== Lipid profile of primary human subcutaneous preadipocytes during in vitro differentiation into adipocytes ==

Primary preadipocytes from abdominal subcutaneous fat of adult women were grown to confluence and then induced to become adipocytes. Induction used a three-day cocktail of insulin, dexamethasone, the phosphodiesterase inhibitor IBMX, thyroxine and the PPARγ agonist ciglitazone, followed by maintenance medium with insulin and dexamethasone. Cells were sampled at confluence and at 3, 6, 8 and 10 days after induction, as lipid droplets appeared and filled the cytoplasm. Lipids were extracted from equal amounts of protein and quantified against class-specific internal standards.

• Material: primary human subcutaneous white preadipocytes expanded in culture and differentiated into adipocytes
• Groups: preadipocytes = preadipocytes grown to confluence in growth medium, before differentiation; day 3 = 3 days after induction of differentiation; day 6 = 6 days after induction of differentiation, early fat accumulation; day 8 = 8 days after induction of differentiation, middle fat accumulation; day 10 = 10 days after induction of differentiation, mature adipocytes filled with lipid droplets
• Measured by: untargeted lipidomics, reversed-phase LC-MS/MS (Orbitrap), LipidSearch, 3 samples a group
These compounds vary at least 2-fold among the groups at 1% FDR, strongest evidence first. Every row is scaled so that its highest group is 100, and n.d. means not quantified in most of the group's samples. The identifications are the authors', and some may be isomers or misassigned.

Metabolite,preadipocytes,day 3,day 6,day 8,day 10
TG 16:1_14:1_18:2,<1,28,61,100,54
TG 16:1_14:0_14:1,<1,10,22,100,25
TG 16:1_16:1_18:1,<1,22,68,100,49
TG 16:0_16:1_16:1,<1,11,46,100,55
TG 16:1_16:1_18:2,<1,20,68,100,50
TG 16:1_16:1_16:1,<1,18,53,100,39
TG 16:0_14:1_16:1,<1,9,55,100,40
TG 16:1_16:1_17:1,1,12,41,100,61
PG 18:1_20:2,<1,18,36,100,51
TG 16:0_16:1_18:1,2,14,62,100,61
TG 16:0_16:1_17:1,1,8,48,100,42
TG 17:1_17:1_17:1,2,17,63,100,50
TG 19:1_18:1_20:2,1,18,100,82,69
TG 16:1_12:0_14:0,<1,3,16,100,42
TG 16:1_16:1_18:3,<1,14,65,100,62
PG 18:1_18:2,<1,2,43,100,69
PG 18:1_20:3,<1,8,46,58,100
TG 18:1_14:0_14:0,1,8,40,100,55
TG 16:1_16:1_22:5,2,8,33,100,45
TG 16:1_18:1_18:1,4,30,100,86,64
TG 18:1_18:1_18:2,4,27,100,88,86
PE O-18:0_22:3,1,9,59,100,62
TG 16:1_16:1_22:6,2,11,38,100,42
TG 16:1_14:0_14:0,1,6,34,100,46
TG 16:1_16:1_20:4,2,23,47,100,67
TG 16:1_18:1_18:2,2,25,91,100,60
TG 16:0_16:0_16:1,2,10,44,100,59
TG 18:1_18:1_22:1,4,35,76,100,77
TG 20:1_18:1_18:1,5,28,70,100,61
TG 19:1_18:1_18:1,3,26,70,100,72
TG 19:1_18:1_20:1,3,21,57,100,84
TG 18:1_18:1_18:1,5,39,84,100,64
TG 16:1_18:1_20:3,3,19,91,100,50
TG 16:1_18:1_20:4,4,26,93,100,77
TG 16:1_9:0_16:1,<1,20,35,100,51
TG 15:0_18:1_18:1,5,18,56,100,63
TG 16:1_16:1_20:3,2,17,63,100,96
TG 18:1_18:1_22:3,5,36,79,100,93
TG 18:1_17:1_18:1,5,22,61,100,60
TG 18:1_18:1_22:4,3,28,72,100,75
TG 18:1_18:1_20:3,4,24,77,100,74
PE O-18:2_22:3,9,14,72,100,83
TG 18:1_17:1_20:3,6,31,84,100,79
TG 16:0_18:1_18:1,7,27,76,100,64
TG 16:0_9:0_18:1,1,9,23,100,67
DG 16:1_16:1,1,16,78,100,50
PE O-18:0_22:4,9,16,73,100,80
TG 16:1_18:1_22:6,6,23,54,100,66
DG 16:1_18:1,3,18,52,100,42
TG 18:1_18:1_24:2,4,53,74,100,66
PG 18:1_18:1,4,23,38,100,82
DG 18:1_20:2,11,20,88,100,86
TG 19:0_18:1_18:3,6,25,100,94,82
TG 16:0_17:0_18:1,5,5,78,100,51
TG 19:0_18:1_18:1,7,26,59,100,98
TG 15:0_16:1_16:1,3,8,50,100,57
DG 16:1_18:2,6,16,67,100,45
PE O-18:1_16:1,11,11,79,100,62
PE O-16:1_20:3,11,25,74,100,94
TG 17:0_18:1_18:1,8,25,75,100,83
TG 16:0_16:1_17:0,8,10,47,100,62
DG 18:1_18:1,13,35,87,100,74
TG 20:0_18:1_18:1,8,36,68,100,79
TG 20:1_18:1_22:3,7,33,87,100,95
DG 18:1_22:3,9,31,76,94,100
DG 18:1_18:2,10,25,83,100,68
TG 18:1_18:1_22:2,7,36,82,100,76
TG 16:0_16:0_18:1,9,21,66,100,73
PE O-18:1_20:1,13,13,55,100,82
PI 16:0_18:1,18,13,50,100,92
TG 19:1_18:1_22:4,9,32,78,100,81
PC 22:2_22:3,100,43,11,5,5
CE 20:4,100,8,55,64,49
TG 16:0_14:0_16:0,13,27,64,100,98
PE P-16:0_18:3,12,21,71,100,58
TG 18:0_18:1_18:1,12,39,65,100,67
DG 16:0_16:1,10,15,47,100,55
TG 18:1_18:1_22:6,12,45,78,100,90
TG 18:1_18:1_20:2,4,13,100,81,90
TG 14:0_14:0_14:0,9,18,49,100,87
DG 20:1_18:1,13,39,67,98,100
LPC 20:3,12,28,69,100,66
TG 18:1_18:1_22:0,12,55,77,100,85
PI 16:1_18:1,13,23,85,100,55
TG 16:0_14:0_14:0,8,20,51,100,85
LPE 16:1,10,12,61,100,58
PS 16:0_16:1,12,24,72,100,61
LPC 22:3,12,35,71,100,90
TG 20:1_18:1_22:4,12,34,79,100,82
PI 16:0_20:3,18,22,100,98,96
TG 19:1_18:1_20:3,8,54,94,100,99
PC 19:0_21:0,100,69,15,15,15
DG 18:1_22:4,16,31,67,82,100
TG 18:1_18:1_22:5,14,36,100,94,94
PE O-18:1_22:5,32,21,68,100,84
LPC 16:1,13,23,92,100,88
TG 18:1_22:4_22:4,7,22,39,52,100
TG 16:0_8:0_16:0,10,13,26,100,75
TG 26:1_18:1_18:1,17,100,68,81,51
PS 18:0_16:0,100,40,37,29,19
TG 18:1_22:1_22:5,14,44,77,81,100
PS 20:1_18:1,17,51,100,81,82
TG 4:0_16:0_16:0,9,12,16,100,88
PC 30:0_12:1,100,71,13,12,13
TG 18:1_20:1_22:6,13,26,49,80,100
PE 16:0_16:1,12,25,40,100,45
LPC O-18:1,33,23,56,86,100
PC 19:1_23:1,70,100,33,30,28
TG 20:1_18:1_22:5,19,23,64,55,100
LPC O-16:1,41,19,40,62,100
PS 16:1_18:1,26,49,100,81,40

Triacylglycerols rich in palmitoleate (16:1) are close to not detected in preadipocytes, rise steeply after induction and mostly peak at day 8. This fits de novo lipogenesis and stearoyl-CoA desaturase activity in differentiating adipocytes. The three cultures come from different donors and two suppliers, and amounts are relative to cell protein, which itself changes as cells fill with lipid.